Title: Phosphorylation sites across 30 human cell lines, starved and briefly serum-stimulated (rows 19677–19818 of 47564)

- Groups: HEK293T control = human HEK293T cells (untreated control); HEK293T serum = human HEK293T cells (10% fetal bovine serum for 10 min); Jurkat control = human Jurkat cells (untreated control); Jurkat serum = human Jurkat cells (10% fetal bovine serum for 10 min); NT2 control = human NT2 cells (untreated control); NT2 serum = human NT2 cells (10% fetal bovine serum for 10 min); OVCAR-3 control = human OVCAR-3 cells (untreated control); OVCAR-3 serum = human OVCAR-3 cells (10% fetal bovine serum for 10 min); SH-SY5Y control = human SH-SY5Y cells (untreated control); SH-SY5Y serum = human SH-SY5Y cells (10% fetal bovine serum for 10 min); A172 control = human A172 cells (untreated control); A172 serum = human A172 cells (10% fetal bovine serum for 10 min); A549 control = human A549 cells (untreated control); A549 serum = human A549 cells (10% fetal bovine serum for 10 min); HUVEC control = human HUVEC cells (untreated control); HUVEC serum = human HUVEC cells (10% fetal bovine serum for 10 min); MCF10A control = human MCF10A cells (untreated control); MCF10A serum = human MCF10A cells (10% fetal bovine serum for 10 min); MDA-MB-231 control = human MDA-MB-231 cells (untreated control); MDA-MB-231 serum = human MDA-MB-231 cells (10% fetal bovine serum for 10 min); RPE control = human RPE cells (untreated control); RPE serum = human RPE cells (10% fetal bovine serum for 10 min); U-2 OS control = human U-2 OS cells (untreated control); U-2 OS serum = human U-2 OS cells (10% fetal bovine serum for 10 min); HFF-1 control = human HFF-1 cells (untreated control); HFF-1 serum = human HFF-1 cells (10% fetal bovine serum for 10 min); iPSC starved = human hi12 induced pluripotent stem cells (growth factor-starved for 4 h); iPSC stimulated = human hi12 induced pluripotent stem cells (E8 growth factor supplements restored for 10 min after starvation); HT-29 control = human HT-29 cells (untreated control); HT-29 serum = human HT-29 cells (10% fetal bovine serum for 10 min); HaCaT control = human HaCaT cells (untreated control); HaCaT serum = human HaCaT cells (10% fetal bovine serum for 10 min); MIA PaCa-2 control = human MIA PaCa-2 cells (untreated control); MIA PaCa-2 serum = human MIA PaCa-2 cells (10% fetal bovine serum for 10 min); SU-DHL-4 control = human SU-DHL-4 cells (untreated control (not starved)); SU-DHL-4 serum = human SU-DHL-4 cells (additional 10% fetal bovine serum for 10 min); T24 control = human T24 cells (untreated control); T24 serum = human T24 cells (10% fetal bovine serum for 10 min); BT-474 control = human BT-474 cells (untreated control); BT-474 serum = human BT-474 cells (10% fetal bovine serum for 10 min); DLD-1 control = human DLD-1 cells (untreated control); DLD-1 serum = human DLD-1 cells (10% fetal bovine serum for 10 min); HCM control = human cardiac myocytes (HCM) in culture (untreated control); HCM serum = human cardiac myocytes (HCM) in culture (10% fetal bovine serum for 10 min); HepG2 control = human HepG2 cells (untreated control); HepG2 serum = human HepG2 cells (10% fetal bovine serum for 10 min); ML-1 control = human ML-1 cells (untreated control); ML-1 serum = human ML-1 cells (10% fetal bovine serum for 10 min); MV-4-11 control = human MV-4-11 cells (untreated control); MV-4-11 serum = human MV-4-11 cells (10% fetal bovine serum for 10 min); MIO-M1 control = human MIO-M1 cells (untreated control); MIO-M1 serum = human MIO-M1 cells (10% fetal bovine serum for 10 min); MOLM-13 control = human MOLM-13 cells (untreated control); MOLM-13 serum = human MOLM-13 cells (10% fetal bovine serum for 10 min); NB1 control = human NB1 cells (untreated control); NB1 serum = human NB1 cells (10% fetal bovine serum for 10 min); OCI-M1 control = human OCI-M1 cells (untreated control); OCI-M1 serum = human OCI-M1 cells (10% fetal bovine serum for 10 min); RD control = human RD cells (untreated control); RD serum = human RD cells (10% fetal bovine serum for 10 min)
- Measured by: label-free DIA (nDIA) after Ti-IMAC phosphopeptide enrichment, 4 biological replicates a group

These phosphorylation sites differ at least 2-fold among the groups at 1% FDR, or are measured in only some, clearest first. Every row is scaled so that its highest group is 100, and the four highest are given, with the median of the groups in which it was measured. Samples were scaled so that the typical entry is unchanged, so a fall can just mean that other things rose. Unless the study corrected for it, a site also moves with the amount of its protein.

- NUP214 T670 [P35658]; NT2 control (100), iPSC starved (85), iPSC stimulated (72), NT2 serum (70), median of 58 (35)
- ANLN S182 [Q9NQW6]; NT2 control (100), T24 control (81), MIO-M1 control (77), A172 control (76), median of 38 (42)
- PARVA S4 [Q9NVD7]; T24 control (100), T24 serum (90), A172 control (83), MDA-MB-231 control (74), median of 46 (25)
- STK10 S438 [O94804]; HFF-1 control (100), MDA-MB-231 control (70), MCF10A control (70), HFF-1 serum (52), median of 60 (23)
- SRRM2 S1455 [Q9UQ35]; iPSC stimulated (100), iPSC starved (77), A172 control (45), Jurkat control (35), median of 6 (35)
- NEK1 S1008 [Q96PY6]; OCI-M1 serum (100), Jurkat serum (98), OCI-M1 control (85), Jurkat control (78), median of 44 (14)
- PPM1J S45 [Q5JR12]; NT2 control (100), iPSC starved (80), iPSC stimulated (56), NT2 serum (52), median of 26 (9)
- GTF3C1 S754 [Q12789]; NT2 control (100), Jurkat control (52), SU-DHL-4 control (46), HEK293T control (45), median of 26 (16)
- PPP1R9A S199 [Q9ULJ8]; A549 control (100), A549 serum (91), SH-SY5Y serum (53), RPE serum (48), median of 28 (22)
- PDCD11 S1825 [Q14690]; HepG2 serum (100), HepG2 control (42), OCI-M1 control (4), SU-DHL-4 serum (2), median of 8 (2)
- RESF1 S1708 [Q9HCM1]; T24 serum (100), MOLM-13 serum (79), MV-4-11 serum (67), MOLM-13 control (66), median of 60 (27)
- STK11IP S470 [Q8N1F8]; MCF10A control (100), MCF10A serum (73), ML-1 control (67), HCM serum (67), median of 56 (29)
- SEPTIN1 S253 [Q8WYJ6]; SU-DHL-4 serum (100), SU-DHL-4 control (68), Jurkat serum (48), Jurkat control (34), median of 6 (34)
- CEP120 T395 [Q8N960]; HFF-1 serum (100), HFF-1 control (42), MDA-MB-231 serum (<1), MDA-MB-231 control (<1)
- KIF2C S166 [Q99661]; MOLM-13 control (100), OCI-M1 control (84), MOLM-13 serum (74), OCI-M1 serum (55), median of 22 (9)
- PCM1 S69 [Q15154]; Jurkat control (100), MOLM-13 control (88), SH-SY5Y serum (87), OVCAR-3 control (87), median of 54 (22)
- SRSF1 S201 [Q07955]; Jurkat control (100), HaCaT control (98), SH-SY5Y control (94), HEK293T control (90), median of 60 (34)
- NRM S185 [Q8IXM6]; HepG2 serum (100), HepG2 control (98), HaCaT control (89), MIO-M1 control (75), median of 60 (27)
- P4HB S32 [P07237]; HT-29 control (100), HCM control (81), HepG2 serum (75), HepG2 control (67), median of 26 (22)
- MAP7D1 S742 [Q3KQU3]; T24 serum (100), T24 control (96), HaCaT serum (84), HaCaT control (73), median of 18 (30)
- NISCH S1038 [Q9Y2I1]; Jurkat control (100), T24 control (92), Jurkat serum (85), T24 serum (56), median of 14 (31)
- ZFP36L2 S282 [P47974]; MCF10A serum (100), HFF-1 serum (36), RPE serum (36), T24 serum (28), median of 24 (4)
- DENND4C S741 [Q5VZ89]; HT-29 serum (100), HFF-1 control (89), HT-29 control (87), SU-DHL-4 control (79), median of 56 (36)
- MGA S924 [Q8IWI9]; MV-4-11 serum (100), SH-SY5Y control (100), SH-SY5Y serum (99), iPSC stimulated (93), median of 60 (61)
- ZC3H13 S370 [Q5T200]; Jurkat serum (100), Jurkat control (82), MOLM-13 control (57), MV-4-11 serum (50), median of 46 (21)
- CCDC86 S113 [Q9H6F5]; HaCaT control (100), Jurkat control (92), HaCaT serum (87), HT-29 serum (75), median of 60 (24)
- LDB1 S323 [Q86U70]; OCI-M1 serum (100), OCI-M1 control (87), iPSC stimulated (52), SH-SY5Y serum (50), median of 16 (28)
- PARP8 S278 [Q8N3A8]; MV-4-11 serum (100), MV-4-11 control (80), MOLM-13 control (23), MOLM-13 serum (21), median of 18 (7)
- CEP120 S392 [Q8N960]; HFF-1 serum (100), HFF-1 control (42), MDA-MB-231 serum (<1), MDA-MB-231 control (<1)
- RELCH S439 [Q9P260]; DLD-1 serum (100), HCM serum (77), MDA-MB-231 serum (51), RD serum (37), median of 32 (10)
- ZC3H13 S64 [Q5T200]; SU-DHL-4 control (100), iPSC starved (91), SU-DHL-4 serum (84), iPSC stimulated (82), median of 60 (41)
- ANK1 T961 [P16157]; OCI-M1 serum (100), OCI-M1 control (94), MIA PaCa-2 control (58), MIA PaCa-2 serum (56), median of 10 (34)
- GRAMD1A S281 [Q96CP6]; OVCAR-3 control (100), OVCAR-3 serum (89), T24 serum (46), NT2 control (46), median of 30 (8)
- OXSR1 S2 [O95747]; MIO-M1 serum (100), MIO-M1 control (97), U-2 OS serum (93), MOLM-13 serum (71), median of 30 (31)
- AHNAK S2423 [Q09666]; HFF-1 serum (100), A172 control (63), A172 serum (51), HFF-1 control (45), median of 32 (14)
- PARVA S8 [Q9NVD7]; T24 control (100), T24 serum (90), A172 control (83), MDA-MB-231 control (74), median of 46 (25)
- NCOA3 S551 [Q9Y6Q9]; HaCaT control (100), HaCaT serum (90), BT-474 serum (64), HFF-1 control (63), median of 60 (28)
- USP36 T653 [Q9P275]; MOLM-13 control (100), Jurkat serum (82), Jurkat control (71), MOLM-13 serum (71), median of 30 (27)
- LOX S83 [P28300]; HFF-1 control (100), HFF-1 serum (67), RPE serum (<1), RPE control (<1)
- TJP3 S169 [O95049]; DLD-1 control (100), BT-474 control (96), BT-474 serum (91), DLD-1 serum (76), median of 22 (23)
- EIF6 S175 [P56537]; MCF10A serum (100), MCF10A control (72), HFF-1 serum (65), HUVEC control (64), median of 52 (36)
- ACIN1 T116 [Q9UKV3]; iPSC starved (100), T24 control (85), OCI-M1 control (80), DLD-1 serum (80), median of 46 (24)
- ZC3HAV1 T273 [Q7Z2W4]; RD control (100), RD serum (97), MIO-M1 control (77), A549 control (73), median of 60 (26)
- SURF4 S140 [O15260]; MV-4-11 serum (100), HepG2 serum (83), MV-4-11 control (80), RD serum (71), median of 38 (24)
- VPS26A S315 [O75436]; A172 serum (100), MDA-MB-231 serum (87), A172 control (83), U-2 OS serum (81), median of 54 (31)
- LRRFIP1 S120 [Q32MZ4]; BT-474 control (100), RD control (98), HFF-1 control (95), ML-1 control (78), median of 60 (33)
- VCL T672 [P18206]; SU-DHL-4 control (100), SU-DHL-4 serum (64), RPE serum (59), RPE control (56), median of 32 (6)
- PAWR S228 [Q96IZ0]; MIO-M1 serum (100), HFF-1 serum (90), RPE serum (30), HCM serum (15), median of 36 (3)
- NFKBIE S183 [O00221]; NB1 serum (100), NB1 control (97), SU-DHL-4 control (77), MDA-MB-231 serum (71), median of 58 (22)
- DGUOK S21 [Q16854]; MDA-MB-231 control (100), HT-29 serum (92), HT-29 control (87), MDA-MB-231 serum (87), median of 46 (26)
- WNK2 S2067 [Q9Y3S1]; HepG2 serum (100), HepG2 control (94), OVCAR-3 control (60), HT-29 control (36), median of 22 (17)
- AP3S1 S183 [Q92572]; HCM control (100), HCM serum (97), HFF-1 serum (93), HFF-1 control (79), median of 32 (14)
- CEP350 S1830 [Q5VT06]; HaCaT control (100), MDA-MB-231 control (94), NT2 control (90), MDA-MB-231 serum (86), median of 60 (31)
- NCOR2 S1778 [Q9Y618]; ML-1 serum (100), RPE serum (90), A549 serum (64), BT-474 serum (61), median of 60 (24)
- SQSTM1 S272 [Q13501]; A172 control (100), A172 serum (97), A549 control (52), HaCaT serum (50), median of 60 (25)
- VIM S261 [P08670]; RD serum (100), RD control (67), A172 control (56), A172 serum (29), median of 14 (13)
- CHAF1A S255 [Q13111]; T24 control (100), SH-SY5Y control (82), SH-SY5Y serum (80), MDA-MB-231 control (76), median of 32 (36)
- ARFGAP1 S155 [Q8N6T3]; ML-1 serum (100), T24 control (79), RD serum (63), HFF-1 serum (63), median of 44 (19)
- FERMT3 S390 [Q86UX7]; SU-DHL-4 control (100), SU-DHL-4 serum (80), OCI-M1 serum (15), OCI-M1 control (11), median of 10 (1)
- ARHGAP11A T323 [Q6P4F7]; MOLM-13 serum (100), NB1 control (93), DLD-1 control (91), DLD-1 serum (83), median of 54 (23)
- POGK S534 [Q9P215]; OCI-M1 control (100), OCI-M1 serum (95), Jurkat serum (91), Jurkat control (85), median of 48 (25)
- NHERF1 S280 [O14745]; BT-474 serum (100), A172 serum (88), A172 control (85), BT-474 control (79), median of 60 (30)
- ASAP1 S525 [Q9ULH1]; HCM control (100), HCM serum (90), MDA-MB-231 control (73), MDA-MB-231 serum (60), median of 24 (26)
- CRYBG1 S756 [Q9Y4K1]; HaCaT control (100), HaCaT serum (91), MCF10A control (76), MCF10A serum (62), median of 22 (26)
- NSD3 S655 [Q9BZ95]; MV-4-11 serum (100), MV-4-11 control (99), SU-DHL-4 serum (70), SH-SY5Y serum (38), median of 22 (19)
- HNRNPK S77 [P61978]; HEK293T control (100), HEK293T serum (98), SH-SY5Y serum (81), MIA PaCa-2 serum (80), median of 56 (48)
- ARHGEF40 S214 [Q8TER5]; U-2 OS serum (100), U-2 OS control (44), ML-1 control (25), NB1 serum (23), median of 24 (10)
- EEF2K S18 [O00418]; Jurkat control (100), HaCaT control (94), HaCaT serum (91), Jurkat serum (75), median of 60 (19)
- ZC3H18 S532 [Q86VM9]; A172 serum (100), A172 control (93), HFF-1 control (54), HFF-1 serum (43), median of 60 (10)
- KPNA1 S18 [P52294]; HT-29 control (100), HEK293T control (42), HT-29 serum (40), BT-474 control (28), median of 20 (6)
- ZMYM4 S1071 [Q5VZL5]; NT2 serum (100), iPSC stimulated (93), MIA PaCa-2 serum (90), SH-SY5Y serum (86), median of 52 (41)
- SRSF10 S106 [O75494]; SH-SY5Y serum (100), HEK293T serum (88), NT2 control (67), NT2 serum (66), median of 24 (18)
- ATF2 S112 [P15336]; HepG2 control (100), HepG2 serum (100), NB1 control (77), NB1 serum (69), median of 60 (25)
- KIF26B S977 [Q2KJY2]; NB1 serum (100), NB1 control (94), SH-SY5Y serum (41), SH-SY5Y control (37), median of 16 (5)
- NHS S388 [Q6T4R5]; HCM control (100), HCM serum (97), A549 serum (32), A549 control (23), median of 22 (7)
- ARFGAP2 T331 [Q8N6H7]; OCI-M1 control (100), OVCAR-3 control (95), OCI-M1 serum (94), OVCAR-3 serum (91), median of 48 (25)
- NCAPD2 S13 [Q15021]; iPSC stimulated (100), iPSC starved (76), U-2 OS serum (75), U-2 OS control (71), median of 32 (9)
- SENP1 S157 [Q9P0U3]; HT-29 serum (100), HT-29 control (97), MV-4-11 serum (90), MV-4-11 control (85), median of 60 (33)
- YEATS2 S868 [Q9ULM3]; NT2 control (100), HEK293T control (81), Jurkat serum (74), T24 control (67), median of 42 (24)
- ANXA11 Y279 [P50995]; SU-DHL-4 control (100), SU-DHL-4 serum (79), OCI-M1 control (26), OCI-M1 serum (22), median of 24 (6)
- NPM1 S137 [P06748]; HaCaT serum (100), MIA PaCa-2 serum (78), MIA PaCa-2 control (75), HEK293T serum (61), median of 44 (30)
- BLM S1296 [P54132]; MOLM-13 serum (100), MOLM-13 control (98), iPSC stimulated (47), Jurkat serum (42), median of 24 (13)
- DGKI S710 [O75912]; ML-1 serum (100), NB1 serum (84), NB1 control (74), ML-1 control (72), median of 16 (7)
- SIX6 S221 [O95475]; Jurkat control (100), Jurkat serum (100), NB1 control (2), NB1 serum (2), median of 6 (2)
- FRMD5 S306 [Q7Z6J6]; MIO-M1 serum (100), MIO-M1 control (56), OVCAR-3 control (39), HUVEC control (36), median of 28 (6)
- PAPOLG S23 [Q9BWT3]; NT2 control (100), NT2 serum (98), DLD-1 serum (74), Jurkat serum (71), median of 38 (38)
- RASAL3 S994 [Q86YV0]; MV-4-11 serum (100), SU-DHL-4 serum (83), SU-DHL-4 control (83), MV-4-11 control (80), median of 12 (36)
- LIME1 S54 [Q9H400]; HT-29 control (100), HT-29 serum (37), SU-DHL-4 control (11), SU-DHL-4 serum (4), median of 6 (4)
- UBAC2 S296 [Q8NBM4]; MDA-MB-231 serum (100), MCF10A serum (88), MCF10A control (72), MIA PaCa-2 serum (55), median of 30 (21)
- CNNM1 S839 [Q9NRU3]; A549 serum (100), ML-1 serum (76), A549 control (73), ML-1 control (52), median of 10 (22)
- PRRC2B S740 [Q5JSZ5]; BT-474 serum (100), BT-474 control (95), RD control (92), RD serum (90), median of 60 (30)
- RMI1 S284 [Q9H9A7]; MV-4-11 control (100), Jurkat control (85), A172 serum (78), NT2 serum (77), median of 60 (37)
- SHANK3 S1614 [Q9BYB0]; HUVEC control (100), HUVEC serum (96), NB1 serum (2), HCM serum (2), median of 8 (<1)
- CHMP7 S431 [Q8WUX9]; HCM serum (100), HCM control (70), MIO-M1 serum (55), MIO-M1 control (48), median of 24 (8)
- PRKCQ T538 [Q04759]; OCI-M1 control (100), OCI-M1 serum (94), Jurkat control (88), Jurkat serum (74), median of 30 (26)
- OCIAD1 S123 [Q9NX40]; OVCAR-3 control (100), OVCAR-3 serum (84), ML-1 control (82), ML-1 serum (78), median of 56 (22)
- DLGAP5 S806 [Q15398]; U-2 OS serum (100), Jurkat serum (95), U-2 OS control (93), MDA-MB-231 control (91), median of 52 (31)
- PDLIM1 S187 [O00151]; HaCaT serum (100), MCF10A serum (92), HFF-1 serum (49), HFF-1 control (44), median of 24 (9)
- TRIP12 S424 [Q14669]; RD serum (100), RD control (94), MDA-MB-231 serum (77), HCM serum (64), median of 60 (27)
- NSD1 S2471 [Q96L73]; HEK293T control (100), NT2 control (100), iPSC starved (99), iPSC stimulated (86), median of 58 (36)
- NOLC1 S303 [Q14978]; HaCaT control (100), HaCaT serum (78), HEK293T serum (46), SH-SY5Y serum (36), median of 16 (16)
- LTBP1 S321 [Q14766]; HFF-1 control (100), HFF-1 serum (92), HUVEC control (16), HUVEC serum (10), median of 8 (5)
- MTDH Y364 [Q86UE4]; HUVEC control (100), HUVEC serum (85), HCM control (28), ML-1 control (26), median of 24 (5)
- SLK S341 [Q9H2G2]; MIA PaCa-2 control (100), MIA PaCa-2 serum (84), HaCaT control (20), HEK293T control (16), median of 12 (2)
- ANKLE2 S268 [Q86XL3]; HCM serum (100), MIO-M1 serum (97), RPE serum (95), ML-1 serum (89), median of 60 (30)
- ERBIN S857 [Q96RT1]; T24 serum (100), HaCaT serum (77), T24 control (74), HaCaT control (71), median of 20 (9)
- QSER1 S615 [Q2KHR3]; MCF10A serum (100), U-2 OS serum (90), OVCAR-3 serum (88), RD serum (85), median of 60 (33)
- ZNF446 S3 [Q9NWS9]; A172 control (100), A172 serum (80), ML-1 control (73), RPE control (65), median of 60 (27)
- DHX29 S200 [Q7Z478]; A549 control (100), A172 serum (100), A549 serum (100), A172 control (95), median of 60 (30)
- ALS2 S353 [Q96Q42]; MCF10A control (100), ML-1 control (79), ML-1 serum (65), MIA PaCa-2 serum (58), median of 24 (19)
- EPS15 S108 [P42566]; HFF-1 control (100), HUVEC serum (92), HFF-1 serum (88), MCF10A control (76), median of 60 (28)
- TRIP12 S12 [Q14669]; U-2 OS serum (100), A549 control (75), U-2 OS control (62), A549 serum (59), median of 38 (26)
- CCDC86 S21 [Q9H6F5]; A549 control (100), HaCaT control (75), A549 serum (71), HaCaT serum (67), median of 60 (26)
- NOP53 S29 [Q9NZM5]; OCI-M1 serum (100), RD serum (68), HepG2 serum (34), DLD-1 control (32), median of 38 (8)
- CDV3 T182 [Q9UKY7]; OVCAR-3 control (100), OVCAR-3 serum (87), iPSC starved (65), DLD-1 serum (65), median of 60 (34)
- USP36 S439 [Q9P275]; SU-DHL-4 control (100), HepG2 control (63), SU-DHL-4 serum (59), OCI-M1 serum (56), median of 28 (32)
- KIF21B S1240 [O75037]; SU-DHL-4 serum (100), Jurkat control (84), MOLM-13 control (71), Jurkat serum (66), median of 30 (22)
- TLN1 S992 [Q9Y490]; HUVEC serum (100), HUVEC control (92), HFF-1 serum (36), HFF-1 control (32), median of 22 (6)
- HSPB1 S86 [P04792]; MIO-M1 serum (100), A172 serum (55), MIO-M1 control (51), HCM control (48), median of 20 (11)
- RICTOR S1353 [Q6R327]; HCM serum (100), A549 serum (76), A549 control (71), OVCAR-3 serum (71), median of 54 (32)
- PLEKHG2 S714 [Q9H7P9]; OVCAR-3 serum (100), ML-1 serum (27), A549 serum (24), U-2 OS serum (17), median of 16 (1)
- TLK1 S105 [Q9UKI8]; MIA PaCa-2 control (100), NT2 control (95), MIA PaCa-2 serum (73), iPSC starved (72), median of 34 (16)
- ANKS1A T318 [Q92625]; iPSC stimulated (100), iPSC starved (99), DLD-1 serum (92), DLD-1 control (83), median of 60 (35)
- TCF12 S559 [Q99081]; T24 serum (100), SU-DHL-4 serum (51), OVCAR-3 serum (50), MIA PaCa-2 serum (39), median of 12 (25)
- KCTD5 S10 [Q9NXV2]; Jurkat serum (100), T24 control (93), Jurkat control (93), HEK293T control (87), median of 52 (27)
- CAPZA1 T63 [P52907]; MV-4-11 serum (100), MIA PaCa-2 serum (84), DLD-1 serum (79), MCF10A serum (76), median of 60 (25)
- SPEN S1222 [Q96T58]; HEK293T control (100), HEK293T serum (94), Jurkat control (66), Jurkat serum (65), median of 60 (23)
- NACAD S131 [O15069]; NB1 serum (100), NB1 control (62), A172 serum (23), HFF-1 serum (16), median of 26 (7)
- DLG1 S158 [Q12959]; A172 serum (100), U-2 OS serum (83), A172 control (83), DLD-1 serum (83), median of 60 (49)
- CASC3 S373 [O15234]; Jurkat serum (100), U-2 OS serum (90), iPSC stimulated (84), OCI-M1 serum (63), median of 54 (19)
- ACTBL2 T107 [Q562R1]; SU-DHL-4 control (100), MV-4-11 control (37), MV-4-11 serum (36), Jurkat control (25), median of 18 (2)
- PRR5L S29 [Q6MZQ0]; RPE control (100), HT-29 control (66), MIO-M1 control (57), HT-29 serum (41), median of 26 (16)
- DOT1L S826 [Q8TEK3]; HepG2 control (100), MIA PaCa-2 serum (99), Jurkat control (99), MOLM-13 serum (95), median of 58 (40)
- TICRR S1413 [Q7Z2Z1]; MOLM-13 serum (100), MOLM-13 control (85), MV-4-11 control (84), MV-4-11 serum (83), median of 44 (29)
- AIMP1 S140 [Q12904]; HCM control (100), HCM serum (85), MIO-M1 serum (47), ML-1 serum (44), median of 58 (9)
- PSEN1 S367 [P49768]; iPSC stimulated (100), U-2 OS serum (95), MDA-MB-231 serum (74), A172 serum (69), median of 58 (34)
- NEMF S831 [O60524]; HCM serum (100), MCF10A serum (76), MCF10A control (63), MIA PaCa-2 serum (60), median of 60 (25)
- MRPL17 S140 [Q9NRX2]; MDA-MB-231 serum (100), HepG2 serum (97), HepG2 control (89), HUVEC control (87), median of 52 (27)
- EIF4EBP2 Y34 [Q13542]; NB1 serum (100), MOLM-13 control (99), DLD-1 serum (95), DLD-1 control (89), median of 40 (43)
- ZDHHC5 S529 [Q9C0B5]; HFF-1 control (100), A549 control (85), MIO-M1 control (76), A549 serum (76), median of 60 (28)
- ATRIP S224 [Q8WXE1]; DLD-1 control (100), OVCAR-3 serum (98), OVCAR-3 control (97), DLD-1 serum (96), median of 58 (53)
- GPI S107 [P06744]; A549 control (100), A549 serum (80), HT-29 serum (61), HT-29 control (56), median of 50 (18)